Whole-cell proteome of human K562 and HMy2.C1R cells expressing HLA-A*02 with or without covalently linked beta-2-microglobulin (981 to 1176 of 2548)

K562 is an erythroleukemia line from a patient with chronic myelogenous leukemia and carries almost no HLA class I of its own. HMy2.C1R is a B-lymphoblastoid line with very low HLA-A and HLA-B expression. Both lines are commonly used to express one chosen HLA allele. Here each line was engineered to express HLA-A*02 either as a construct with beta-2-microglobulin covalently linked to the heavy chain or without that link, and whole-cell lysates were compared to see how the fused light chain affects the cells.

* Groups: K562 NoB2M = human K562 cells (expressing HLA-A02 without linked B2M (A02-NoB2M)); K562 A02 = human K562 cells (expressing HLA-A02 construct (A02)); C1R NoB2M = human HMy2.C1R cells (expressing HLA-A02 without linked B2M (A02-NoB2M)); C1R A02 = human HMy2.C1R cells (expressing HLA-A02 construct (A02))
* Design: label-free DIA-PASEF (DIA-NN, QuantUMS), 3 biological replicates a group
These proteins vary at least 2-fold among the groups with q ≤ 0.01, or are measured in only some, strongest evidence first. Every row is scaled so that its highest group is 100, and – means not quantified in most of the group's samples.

* TANK (TRAF family member-associated NF-kappa-B activator): K562 NoB2M = 36, K562 A02 = 40, C1R NoB2M = 100, C1R A02 = 75
* CHEK1 (Serine/threonine-protein kinase Chk1): K562 NoB2M = 60, K562 A02 = 40, C1R NoB2M = 48, C1R A02 = 100
* FLCN (Folliculin): K562 NoB2M = 100, K562 A02 = 79, C1R NoB2M = 33, C1R A02 = 34
* BACH1 (Transcription regulator protein BACH1): K562 NoB2M = 100, K562 A02 = 90, C1R NoB2M = 39, C1R A02 = 33
* GTF2B (Transcription initiation factor IIB): K562 NoB2M = 49, K562 A02 = 41, C1R NoB2M = 83, C1R A02 = 100
* OIP5 (Protein Mis18-beta): K562 NoB2M = 100, K562 A02 = 79, C1R NoB2M = 32, C1R A02 = 56
* MANBA (Beta-mannosidase): K562 NoB2M = 85, K562 A02 = 100, C1R NoB2M = 39, C1R A02 = 42
* GALNT6 (Polypeptide N-acetylgalactosaminyltransferase 6): K562 NoB2M = 37, K562 A02 = 38, C1R NoB2M = 99, C1R A02 = 100
* FBXO33 (F-box only protein 33): K562 NoB2M = 23, K562 A02 = –, C1R NoB2M = 87, C1R A02 = 100
* DCP1B (mRNA-decapping enzyme 1B): K562 NoB2M = 33, K562 A02 = 37, C1R NoB2M = 100, C1R A02 = 84
* PIK3C3 (Phosphatidylinositol 3-kinase catalytic subunit type 3): K562 NoB2M = 43, K562 A02 = 43, C1R NoB2M = 100, C1R A02 = 95
* GCLC (Glutamate--cysteine ligase catalytic subunit): K562 NoB2M = 39, K562 A02 = 45, C1R NoB2M = 100, C1R A02 = 97
* COA4 (Cytochrome c oxidase assembly factor 4 homolog, mitochondrial): K562 NoB2M = 100, K562 A02 = 93, C1R NoB2M = 38, C1R A02 = 31
* PIK3R2 (Phosphatidylinositol 3-kinase regulatory subunit beta): K562 NoB2M = 100, K562 A02 = 97, C1R NoB2M = 47, C1R A02 = 39
* CDYL (Chromodomain Y-like protein): K562 NoB2M = 100, K562 A02 = 97, C1R NoB2M = –, C1R A02 = 37
* ATP6V1H (V-type proton ATPase subunit H): K562 NoB2M = 97, K562 A02 = 100, C1R NoB2M = 37, C1R A02 = 34
* PTPN18 (Tyrosine-protein phosphatase non-receptor type 18): K562 NoB2M = 96, K562 A02 = 100, C1R NoB2M = 24, C1R A02 = 41
* DGLUCY (D-glutamate cyclase, mitochondrial): K562 NoB2M = 27, K562 A02 = –, C1R NoB2M = 100, C1R A02 = 71
* PLK1 (Serine/threonine-protein kinase PLK1): K562 NoB2M = 100, K562 A02 = 65, C1R NoB2M = 36, C1R A02 = 61
* RNPEP (Aminopeptidase B): K562 NoB2M = 81, K562 A02 = 100, C1R NoB2M = 49, C1R A02 = 42
* GOSR1 (Golgi SNAP receptor complex member 1): K562 NoB2M = 45, K562 A02 = 42, C1R NoB2M = 100, C1R A02 = 84
* GPD2 (Glycerol-3-phosphate dehydrogenase, mitochondrial): K562 NoB2M = 88, K562 A02 = 100, C1R NoB2M = 41, C1R A02 = 49
* RAB8A (Ras-related protein Rab-8A): K562 NoB2M = 42, K562 A02 = 40, C1R NoB2M = 97, C1R A02 = 100
* EMD (Emerin): K562 NoB2M = 97, K562 A02 = 100, C1R NoB2M = 43, C1R A02 = 43
* CAMSAP2 (Calmodulin-regulated spectrin-associated protein 2): K562 NoB2M = 26, K562 A02 = 35, C1R NoB2M = 89, C1R A02 = 100
* TCEAL1 (Transcription elongation factor A protein-like 1): K562 NoB2M = 40, K562 A02 = 36, C1R NoB2M = 90, C1R A02 = 100
* SEC14L1 (SEC14-like protein 1): K562 NoB2M = 22, K562 A02 = 30, C1R NoB2M = 58, C1R A02 = 100
* ZNF593 (Zinc finger protein 593): K562 NoB2M = 63, K562 A02 = 38, C1R NoB2M = 98, C1R A02 = 100
* SLC25A40 (Mitochondrial glutathione transporter SLC25A40): K562 NoB2M = 89, K562 A02 = 100, C1R NoB2M = 39, C1R A02 = 32
* VPS26B (Vacuolar protein sorting-associated protein 26B): K562 NoB2M = 98, K562 A02 = 100, C1R NoB2M = 44, C1R A02 = 42
* WEE1 (Wee1-like protein kinase): K562 NoB2M = 100, K562 A02 = 92, C1R NoB2M = 31, C1R A02 = 25
* PASK (PAS domain-containing serine/threonine-protein kinase): K562 NoB2M = 37, K562 A02 = 38, C1R NoB2M = 96, C1R A02 = 100
* MYO1D (Unconventional myosin-Id): K562 NoB2M = 42, K562 A02 = 55, C1R NoB2M = 100, C1R A02 = 89
* ATP13A3 (Polyamine-transporting ATPase 13A3): K562 NoB2M = 49, K562 A02 = 37, C1R NoB2M = 85, C1R A02 = 100
* IDH1 (Isocitrate dehydrogenase [NADP] cytoplasmic): K562 NoB2M = 64, K562 A02 = 100, C1R NoB2M = 36, C1R A02 = 34
* ARPC2 (Actin-related protein 2/3 complex subunit 2): K562 NoB2M = 44, K562 A02 = 55, C1R NoB2M = 100, C1R A02 = 91
* CEP55 (Centrosomal protein of 55 kDa): K562 NoB2M = 40, K562 A02 = 42, C1R NoB2M = 62, C1R A02 = 100
* DHRS11 (Dehydrogenase/reductase SDR family member 11): K562 NoB2M = 88, K562 A02 = 100, C1R NoB2M = 45, C1R A02 = 40
* BCKDHB (2-oxoisovalerate dehydrogenase subunit beta, mitochondrial): K562 NoB2M = 49, K562 A02 = 36, C1R NoB2M = 100, C1R A02 = 90
* MAP7D3 (MAP7 domain-containing protein 3): K562 NoB2M = 41, K562 A02 = 37, C1R NoB2M = 74, C1R A02 = 100
* OXNAD1 (Oxidoreductase NAD-binding domain-containing protein 1): K562 NoB2M = 98, K562 A02 = 100, C1R NoB2M = 32, C1R A02 = 36
* APMAP (Adipocyte plasma membrane-associated protein): K562 NoB2M = 33, K562 A02 = 41, C1R NoB2M = 100, C1R A02 = 86
* GPAT4 (Glycerol-3-phosphate acyltransferase 4): K562 NoB2M = 91, K562 A02 = 100, C1R NoB2M = 33, C1R A02 = 33
* P4HA1 (Prolyl 4-hydroxylase subunit alpha-1): K562 NoB2M = 43, K562 A02 = 100, C1R NoB2M = 63, C1R A02 = 74
* PSAP (Prosaposin): K562 NoB2M = 37, K562 A02 = 33, C1R NoB2M = 81, C1R A02 = 100
* MTFR1 (Mitochondrial fission regulator 1): K562 NoB2M = 100, K562 A02 = 97, C1R NoB2M = 32, C1R A02 = 27
* CKS1B (Cyclin-dependent kinases regulatory subunit 1): K562 NoB2M = 95, K562 A02 = 100, C1R NoB2M = 24, C1R A02 = 60
* TMEM165 (Putative divalent cation/proton antiporter TMEM165): K562 NoB2M = 61, K562 A02 = 40, C1R NoB2M = 100, C1R A02 = 97
* POLM (DNA-directed DNA/RNA polymerase mu): K562 NoB2M = 36, K562 A02 = 26, C1R NoB2M = 100, C1R A02 = 91
* TFDP1 (Transcription factor Dp-1): K562 NoB2M = 45, K562 A02 = 29, C1R NoB2M = 84, C1R A02 = 100
* KNTC1 (Kinetochore-associated protein 1): K562 NoB2M = 100, K562 A02 = 92, C1R NoB2M = 43, C1R A02 = 58
* HERPUD2 (Homocysteine-responsive endoplasmic reticulum-resident ubiquitin-like domain member 2 protein): K562 NoB2M = 55, K562 A02 = 31, C1R NoB2M = 86, C1R A02 = 100
* ZMYM4 (Zinc finger MYM-type protein 4): K562 NoB2M = 100, K562 A02 = 84, C1R NoB2M = 42, C1R A02 = 44
* ADPGK (ADP-dependent glucokinase): K562 NoB2M = 37, K562 A02 = 46, C1R NoB2M = 100, C1R A02 = 87
* FBXL6 (F-box/LRR-repeat protein 6): K562 NoB2M = 31, K562 A02 = 22, C1R NoB2M = 85, C1R A02 = 100
* DHX34 (Probable ATP-dependent RNA helicase DHX34): K562 NoB2M = 53, K562 A02 = 38, C1R NoB2M = 84, C1R A02 = 100
* HSD17B4 (Peroxisomal multifunctional enzyme type 2): K562 NoB2M = 51, K562 A02 = 42, C1R NoB2M = 86, C1R A02 = 100
* HECA (Headcase protein homolog): K562 NoB2M = 25, K562 A02 = 29, C1R NoB2M = 100, C1R A02 = 48
* NEK6 (Serine/threonine-protein kinase Nek6): K562 NoB2M = 30, K562 A02 = 27, C1R NoB2M = 91, C1R A02 = 100
* DHRSX (Polyprenol dehydrogenase): K562 NoB2M = 42, K562 A02 = 33, C1R NoB2M = 100, C1R A02 = 95
* LYRM4 (LYR motif-containing protein 4): K562 NoB2M = 100, K562 A02 = 84, C1R NoB2M = 33, C1R A02 = 32
* USP28 (Ubiquitin carboxyl-terminal hydrolase 28): K562 NoB2M = 44, K562 A02 = 43, C1R NoB2M = 79, C1R A02 = 100
* TXN (Thioredoxin): K562 NoB2M = 44, K562 A02 = 41, C1R NoB2M = 100, C1R A02 = 94
* TWSG1 (Twisted gastrulation protein homolog 1): K562 NoB2M = 47, K562 A02 = 34, C1R NoB2M = 100, C1R A02 = 82
* C19orf53 (Leydig cell tumor 10 kDa protein homolog): K562 NoB2M = 35, K562 A02 = 47, C1R NoB2M = 100, C1R A02 = 96
* SLC38A5 (Sodium-coupled neutral amino acid transporter 5): K562 NoB2M = 100, K562 A02 = 42, C1R NoB2M = 38, C1R A02 = 56
* KIF11 (Kinesin-like protein KIF11): K562 NoB2M = 100, K562 A02 = 91, C1R NoB2M = 43, C1R A02 = 79
* ZWINT (Outer kinetochore KNL1 complex subunit ZWINT): K562 NoB2M = 100, K562 A02 = 95, C1R NoB2M = 42, C1R A02 = 73
* SEC23IP (SEC23-interacting protein): K562 NoB2M = 45, K562 A02 = 52, C1R NoB2M = 100, C1R A02 = 97
* DIAPH1 (Protein diaphanous homolog 1): K562 NoB2M = 82, K562 A02 = 100, C1R NoB2M = 43, C1R A02 = 41
* ITCH (E3 ubiquitin-protein ligase Itchy homolog): K562 NoB2M = 52, K562 A02 = 39, C1R NoB2M = 82, C1R A02 = 100
* POLE (DNA polymerase epsilon catalytic subunit A): K562 NoB2M = 100, K562 A02 = 74, C1R NoB2M = 43, C1R A02 = 73
* GNA13 (Guanine nucleotide-binding protein subunit alpha-13): K562 NoB2M = 42, K562 A02 = 54, C1R NoB2M = 100, C1R A02 = 92
* POC1B (POC1 centriolar protein homolog B): K562 NoB2M = 47, K562 A02 = 29, C1R NoB2M = 86, C1R A02 = 100
* TAMM41 (Phosphatidate cytidylyltransferase, mitochondrial): K562 NoB2M = 91, K562 A02 = 100, C1R NoB2M = 39, C1R A02 = 38
* PRRC2B (Protein PRRC2B): K562 NoB2M = 51, K562 A02 = 40, C1R NoB2M = 73, C1R A02 = 100
* DENND4C (DENN domain-containing protein 4C): K562 NoB2M = 45, K562 A02 = 50, C1R NoB2M = 100, C1R A02 = 96
* ZNF445 (Zinc finger protein 445): K562 NoB2M = 100, K562 A02 = 82, C1R NoB2M = 35, C1R A02 = 38
* FBXW11 (F-box/WD repeat-containing protein 11): K562 NoB2M = 50, K562 A02 = 36, C1R NoB2M = 81, C1R A02 = 100
* LONP1 (Lon protease homolog, mitochondrial): K562 NoB2M = 93, K562 A02 = 100, C1R NoB2M = 65, C1R A02 = 42
* GPR180 (Integral membrane protein GPR180): K562 NoB2M = 34, K562 A02 = 38, C1R NoB2M = 100, C1R A02 = 87
* ITM2B (Integral membrane protein 2B): K562 NoB2M = 100, K562 A02 = 59, C1R NoB2M = 20, C1R A02 = –
* CYB5R4 (Cytochrome b5 reductase 4): K562 NoB2M = 44, K562 A02 = 39, C1R NoB2M = 100, C1R A02 = 88
* CRYL1 (Lambda-crystallin homolog): K562 NoB2M = 32, K562 A02 = 57, C1R NoB2M = 100, C1R A02 = 51
* ARHGAP25 (Rho GTPase-activating protein 25): K562 NoB2M = 40, K562 A02 = 55, C1R NoB2M = 100, C1R A02 = 77
* RGPD8 (RANBP2-like and GRIP domain-containing protein 8): K562 NoB2M = 41, K562 A02 = 35, C1R NoB2M = 81, C1R A02 = 100
* MCMBP (Mini-chromosome maintenance complex-binding protein): K562 NoB2M = 48, K562 A02 = 43, C1R NoB2M = 76, C1R A02 = 100
* HOXB4 (Homeobox protein Hox-B4): K562 NoB2M = 100, K562 A02 = 84, C1R NoB2M = 34, C1R A02 = 36
* DERPC (Decreased expression in renal and prostate cancer protein): K562 NoB2M = 89, K562 A02 = 100, C1R NoB2M = 42, C1R A02 = 39
* IGSF3 (Immunoglobulin superfamily member 3): K562 NoB2M = 78, K562 A02 = 100, C1R NoB2M = 39, C1R A02 = 34
* TMEM106B (Transmembrane protein 106B): K562 NoB2M = 98, K562 A02 = 100, C1R NoB2M = 41, C1R A02 = 41
* FURIN (Furin): K562 NoB2M = 100, K562 A02 = 68, C1R NoB2M = 45, C1R A02 = 23
* STN1 (CST complex subunit STN1): K562 NoB2M = 32, K562 A02 = 36, C1R NoB2M = 85, C1R A02 = 100
* WRNIP1 (ATPase WRNIP1): K562 NoB2M = 72, K562 A02 = 100, C1R NoB2M = 50, C1R A02 = 43
* PIK3R1 (Phosphatidylinositol 3-kinase regulatory subunit alpha): K562 NoB2M = 41, K562 A02 = 50, C1R NoB2M = 100, C1R A02 = 83
* HLCS (Biotin--protein ligase): K562 NoB2M = 83, K562 A02 = 100, C1R NoB2M = 40, C1R A02 = 39
* GALT (Galactose-1-phosphate uridylyltransferase): K562 NoB2M = 28, K562 A02 = 54, C1R NoB2M = 100, C1R A02 = 69
* HSD17B11 (Estradiol 17-beta-dehydrogenase 11): K562 NoB2M = 100, K562 A02 = 99, C1R NoB2M = 47, C1R A02 = 42
* DNM3 (Dynamin-3): K562 NoB2M = 33, K562 A02 = 54, C1R NoB2M = 100, C1R A02 = 92
* CTH (Cystathionine gamma-lyase): K562 NoB2M = 55, K562 A02 = 100, C1R NoB2M = 56, C1R A02 = 31
* ASAH1 (Acid ceramidase): K562 NoB2M = 55, K562 A02 = 100, C1R NoB2M = 37, C1R A02 = 26
* UVRAG (UV radiation resistance-associated gene protein): K562 NoB2M = 41, K562 A02 = 43, C1R NoB2M = 100, C1R A02 = 85
* RIOK1 (Serine/threonine-protein kinase RIO1): K562 NoB2M = 100, K562 A02 = 79, C1R NoB2M = 35, C1R A02 = 40
* GSDMD (Gasdermin-D): K562 NoB2M = –, K562 A02 = 28, C1R NoB2M = 100, C1R A02 = 91
* LDLRAP1 (Low density lipoprotein receptor adapter protein 1): K562 NoB2M = 87, K562 A02 = 100, C1R NoB2M = 40, C1R A02 = 44
* RBPJ (Recombining binding protein suppressor of hairless): K562 NoB2M = 49, K562 A02 = 40, C1R NoB2M = 100, C1R A02 = 97
* AIP (AH receptor-interacting protein): K562 NoB2M = 41, K562 A02 = 49, C1R NoB2M = 100, C1R A02 = 89
* CPAP (Centrosomal P4.1-associated protein): K562 NoB2M = 100, K562 A02 = 83, C1R NoB2M = 30, C1R A02 = 54
* RBL1 (Retinoblastoma-like protein 1): K562 NoB2M = 41, K562 A02 = 34, C1R NoB2M = 64, C1R A02 = 100
* ERICH1 (Glutamate-rich protein 1): K562 NoB2M = 49, K562 A02 = 41, C1R NoB2M = 95, C1R A02 = 100
* CNPY3 (Protein canopy homolog 3): K562 NoB2M = 35, K562 A02 = 33, C1R NoB2M = 100, C1R A02 = 75
* PRDX6 (Peroxiredoxin-6): K562 NoB2M = 82, K562 A02 = 100, C1R NoB2M = 39, C1R A02 = 35
* TAPT1 (Transmembrane anterior posterior transformation protein 1 homolog): K562 NoB2M = 100, K562 A02 = 94, C1R NoB2M = 43, C1R A02 = 41
* CPT1A (Carnitine O-palmitoyltransferase 1, liver isoform): K562 NoB2M = 41, K562 A02 = 42, C1R NoB2M = 100, C1R A02 = 91
* ZBED4 (Zinc finger BED domain-containing protein 4): K562 NoB2M = 39, K562 A02 = 34, C1R NoB2M = 99, C1R A02 = 100
* SEPTIN7 (Septin-7): K562 NoB2M = 40, K562 A02 = 47, C1R NoB2M = 100, C1R A02 = 79
* BECN1 (Beclin-1): K562 NoB2M = 46, K562 A02 = 43, C1R NoB2M = 100, C1R A02 = 84
* GLIPR2 (Golgi-associated plant pathogenesis-related protein 1): K562 NoB2M = 44, K562 A02 = 29, C1R NoB2M = 100, C1R A02 = 69
* PIP4K2B (Phosphatidylinositol 5-phosphate 4-kinase type-2 beta): K562 NoB2M = 44, K562 A02 = 52, C1R NoB2M = 100, C1R A02 = 83
* ATRIP (ATR-interacting protein): K562 NoB2M = 57, K562 A02 = 34, C1R NoB2M = 85, C1R A02 = 100
* UBN2 (Ubinuclein-2): K562 NoB2M = 100, K562 A02 = 85, C1R NoB2M = 37, C1R A02 = 39
* SP140L (Nuclear body protein SP140-like protein): K562 NoB2M = 41, K562 A02 = 38, C1R NoB2M = 96, C1R A02 = 100
* SMIM12 (Small integral membrane protein 12): K562 NoB2M = 77, K562 A02 = 39, C1R NoB2M = 96, C1R A02 = 100
* GOLGA4 (Golgin subfamily A member 4): K562 NoB2M = 100, K562 A02 = 100, C1R NoB2M = 48, C1R A02 = 45
* TOM1L1 (TOM1-like protein 1): K562 NoB2M = 100, K562 A02 = 68, C1R NoB2M = –, C1R A02 = 20
* ERCC1 (DNA excision repair protein ERCC-1): K562 NoB2M = 45, K562 A02 = 36, C1R NoB2M = 100, C1R A02 = 95
* SKA1 (SKA complex subunit 1): K562 NoB2M = 100, K562 A02 = 81, C1R NoB2M = 39, C1R A02 = 61
* C2CD2 (C2 domain-containing protein 2): K562 NoB2M = 100, K562 A02 = 91, C1R NoB2M = 24, C1R A02 = 22
* TRMT6 (tRNA (adenine(58)-N(1))-methyltransferase non-catalytic subunit TRM6): K562 NoB2M = 54, K562 A02 = 44, C1R NoB2M = 100, C1R A02 = 97
* ITPK1 (Inositol-tetrakisphosphate 1-kinase): K562 NoB2M = 36, K562 A02 = 38, C1R NoB2M = 80, C1R A02 = 100
* RPIA (Ribose-5-phosphate isomerase): K562 NoB2M = 40, K562 A02 = 40, C1R NoB2M = 100, C1R A02 = 98
* LARS2 (Leucine--tRNA ligase, mitochondrial): K562 NoB2M = 100, K562 A02 = 100, C1R NoB2M = 41, C1R A02 = 42
* SHKBP1 (SH3KBP1-binding protein 1): K562 NoB2M = 48, K562 A02 = 39, C1R NoB2M = 81, C1R A02 = 100
* TRAM2 (Translocating chain-associated membrane protein 2): K562 NoB2M = 33, K562 A02 = 32, C1R NoB2M = 90, C1R A02 = 100
* PYROXD1 (Pyridine nucleotide-disulfide oxidoreductase domain-containing protein 1): K562 NoB2M = 43, K562 A02 = 37, C1R NoB2M = 78, C1R A02 = 100
* FABP6 (Gastrotropin): K562 NoB2M = –, K562 A02 = –, C1R NoB2M = 100, C1R A02 = 32
* CENATAC (Centrosomal AT-AC splicing factor): K562 NoB2M = –, K562 A02 = 27, C1R NoB2M = 77, C1R A02 = 100
* CKAP5 (Cytoskeleton-associated protein 5): K562 NoB2M = 100, K562 A02 = 98, C1R NoB2M = 45, C1R A02 = 56
* IFT81 (Intraflagellar transport protein 81 homolog): K562 NoB2M = 41, K562 A02 = 43, C1R NoB2M = 100, C1R A02 = 89
* ARB2A (Cotranscriptional regulator ARB2A): K562 NoB2M = 42, K562 A02 = 46, C1R NoB2M = 100, C1R A02 = 97
* THBS1 (Thrombospondin-1): K562 NoB2M = 27, K562 A02 = 22, C1R NoB2M = 79, C1R A02 = 100
* SASS6 (Spindle assembly abnormal protein 6 homolog): K562 NoB2M = 100, K562 A02 = 82, C1R NoB2M = 36, C1R A02 = 54
* MOV10 (Helicase MOV-10): K562 NoB2M = 100, K562 A02 = 96, C1R NoB2M = 46, C1R A02 = 52
* MGAT1 (Alpha-1,3-mannosyl-glycoprotein 2-beta-N-acetylglucosaminyltransferase): K562 NoB2M = 42, K562 A02 = 42, C1R NoB2M = 100, C1R A02 = 76
* HMX3 (Homeobox protein HMX3): K562 NoB2M = 41, K562 A02 = 39, C1R NoB2M = 82, C1R A02 = 100
* ADAR (Double-stranded RNA-specific adenosine deaminase): K562 NoB2M = 46, K562 A02 = 49, C1R NoB2M = 100, C1R A02 = 93
* D2HGDH (D-2-hydroxyglutarate dehydrogenase, mitochondrial): K562 NoB2M = 87, K562 A02 = 100, C1R NoB2M = 50, C1R A02 = 35
* TSSC4 (U5 small nuclear ribonucleoprotein TSSC4): K562 NoB2M = 100, K562 A02 = 99, C1R NoB2M = 44, C1R A02 = 43
* FAM76B (Protein FAM76B): K562 NoB2M = 46, K562 A02 = 40, C1R NoB2M = 100, C1R A02 = 98
* CHAMP1 (Chromosome alignment-maintaining phosphoprotein 1): K562 NoB2M = 45, K562 A02 = 47, C1R NoB2M = 100, C1R A02 = 92
* OXSR1 (Serine/threonine-protein kinase OSR1): K562 NoB2M = 92, K562 A02 = 100, C1R NoB2M = 44, C1R A02 = 40
* ACADVL (Very long-chain specific acyl-CoA dehydrogenase, mitochondrial): K562 NoB2M = 91, K562 A02 = 100, C1R NoB2M = 58, C1R A02 = 44
* NUCKS1 (Nuclear ubiquitous casein and cyclin-dependent kinase substrate 1): K562 NoB2M = 89, K562 A02 = 100, C1R NoB2M = 33, C1R A02 = 30
* PRCP (Lysosomal Pro-X carboxypeptidase): K562 NoB2M = 70, K562 A02 = 100, C1R NoB2M = 48, C1R A02 = 37
* ARRB2 (Beta-arrestin-2): K562 NoB2M = 35, K562 A02 = 40, C1R NoB2M = 98, C1R A02 = 100
* MTDH (Protein LYRIC): K562 NoB2M = 45, K562 A02 = 42, C1R NoB2M = 93, C1R A02 = 100
* GOLM2 (Protein GOLM2): K562 NoB2M = 37, K562 A02 = 39, C1R NoB2M = 100, C1R A02 = 97
* DIS3L2 (DIS3-like exonuclease 2): K562 NoB2M = 44, K562 A02 = 41, C1R NoB2M = 99, C1R A02 = 100
* DYNC1LI2 (Cytoplasmic dynein 1 light intermediate chain 2): K562 NoB2M = 38, K562 A02 = 43, C1R NoB2M = 100, C1R A02 = 85
* PPP4R3B (Serine/threonine-protein phosphatase 4 regulatory subunit 3B): K562 NoB2M = 100, K562 A02 = 79, C1R NoB2M = 37, C1R A02 = 51
* GPT2 (Alanine aminotransferase 2): K562 NoB2M = 59, K562 A02 = 39, C1R NoB2M = 100, C1R A02 = 97
* PTEN (Phosphatidylinositol 3,4,5-trisphosphate 3-phosphatase and dual-specificity protein phosphatase PTEN): K562 NoB2M = 28, K562 A02 = 32, C1R NoB2M = 100, C1R A02 = 87
* PNPLA2 (Patatin-like phospholipase domain-containing protein 2): K562 NoB2M = 82, K562 A02 = 100, C1R NoB2M = 38, C1R A02 = 40
* KNL1 (Outer kinetochore KNL1 complex subunit KNL1): K562 NoB2M = 100, K562 A02 = 80, C1R NoB2M = 39, C1R A02 = 59
* RFXAP (Regulatory factor X-associated protein): K562 NoB2M = 41, K562 A02 = 41, C1R NoB2M = 100, C1R A02 = 86
* EXO1 (Exonuclease 1): K562 NoB2M = 100, K562 A02 = 87, C1R NoB2M = 34, C1R A02 = 55
* CDK17 (Cyclin-dependent kinase 17): K562 NoB2M = 38, K562 A02 = 35, C1R NoB2M = 100, C1R A02 = 54
* PRMT7 (Protein arginine N-methyltransferase 7): K562 NoB2M = 100, K562 A02 = 84, C1R NoB2M = 37, C1R A02 = 50
* GATC (Glutamyl-tRNA(Gln) amidotransferase subunit C, mitochondrial): K562 NoB2M = 100, K562 A02 = 91, C1R NoB2M = 37, C1R A02 = 51
* HSPBAP1 (HSPB1-associated protein 1): K562 NoB2M = 33, K562 A02 = 36, C1R NoB2M = 100, C1R A02 = 89
* ZNF616 (Zinc finger protein 616): K562 NoB2M = 100, K562 A02 = 100, C1R NoB2M = 31, C1R A02 = 27
* IRF2BPL (Probable E3 ubiquitin-protein ligase IRF2BPL): K562 NoB2M = 100, K562 A02 = 95, C1R NoB2M = 40, C1R A02 = 49
* ARFGEF2 (Brefeldin A-inhibited guanine nucleotide-exchange protein 2): K562 NoB2M = 44, K562 A02 = 43, C1R NoB2M = 100, C1R A02 = 91
* BCR (Breakpoint cluster region protein): K562 NoB2M = 100, K562 A02 = 99, C1R NoB2M = 44, C1R A02 = 51
* MEF2C (Myocyte-specific enhancer factor 2C): K562 NoB2M = 38, K562 A02 = 42, C1R NoB2M = 100, C1R A02 = 97
* GRK2 (Beta-adrenergic receptor kinase 1): K562 NoB2M = 43, K562 A02 = 49, C1R NoB2M = 100, C1R A02 = 82
* SCAP (Sterol regulatory element-binding protein cleavage-activating protein): K562 NoB2M = 100, K562 A02 = 86, C1R NoB2M = 38, C1R A02 = 40
* ATXN3 (Ataxin-3): K562 NoB2M = 41, K562 A02 = 50, C1R NoB2M = 100, C1R A02 = 95
* PRPS2 (Ribose-phosphate pyrophosphokinase 2): K562 NoB2M = 40, K562 A02 = 40, C1R NoB2M = 100, C1R A02 = 86
* C2orf76 (UPF0538 protein C2orf76): K562 NoB2M = 42, K562 A02 = 37, C1R NoB2M = 100, C1R A02 = 89
* RP2 (Protein XRP2): K562 NoB2M = 45, K562 A02 = 56, C1R NoB2M = 100, C1R A02 = 84
* DMAC2L (ATP synthase subunit s, mitochondrial): K562 NoB2M = 85, K562 A02 = 100, C1R NoB2M = 41, C1R A02 = 34
* LRRFIP1 (Leucine-rich repeat flightless-interacting protein 1): K562 NoB2M = 47, K562 A02 = 44, C1R NoB2M = 100, C1R A02 = 94
* STXBP2 (Syntaxin-binding protein 2): K562 NoB2M = 69, K562 A02 = 100, C1R NoB2M = 52, C1R A02 = 40
* KDM4B (Lysine-specific demethylase 4B): K562 NoB2M = 43, K562 A02 = 67, C1R NoB2M = 100, C1R A02 = 96
* VAPA (Vesicle-associated membrane protein-associated protein A): K562 NoB2M = 88, K562 A02 = 100, C1R NoB2M = 40, C1R A02 = 37
* FIBP (Acidic fibroblast growth factor intracellular-binding protein): K562 NoB2M = 38, K562 A02 = 38, C1R NoB2M = 100, C1R A02 = 92
* SLC29A1 (Equilibrative nucleoside transporter 1): K562 NoB2M = 44, K562 A02 = 41, C1R NoB2M = 78, C1R A02 = 100
* KIF22 (Kinesin-like protein KIF22): K562 NoB2M = 100, K562 A02 = 84, C1R NoB2M = 44, C1R A02 = 74
* H1-5 (Histone H1.5): K562 NoB2M = 44, K562 A02 = 40, C1R NoB2M = 96, C1R A02 = 100
* FTO (Alpha-ketoglutarate-dependent dioxygenase FTO): K562 NoB2M = 42, K562 A02 = 40, C1R NoB2M = 100, C1R A02 = 95
* PRMT3 (Protein arginine N-methyltransferase 3): K562 NoB2M = 100, K562 A02 = 76, C1R NoB2M = 43, C1R A02 = 58
* MAP3K1 (Mitogen-activated protein kinase kinase kinase 1): K562 NoB2M = 51, K562 A02 = 34, C1R NoB2M = 82, C1R A02 = 100
* ZFP91 (E3 ubiquitin-protein ligase ZFP91): K562 NoB2M = 88, K562 A02 = 100, C1R NoB2M = 45, C1R A02 = 43
* IFI35 (Interferon-induced 35 kDa protein): K562 NoB2M = 40, K562 A02 = 64, C1R NoB2M = 100, C1R A02 = 99
* CYB5A (Cytochrome b5): K562 NoB2M = 46, K562 A02 = 41, C1R NoB2M = 100, C1R A02 = 75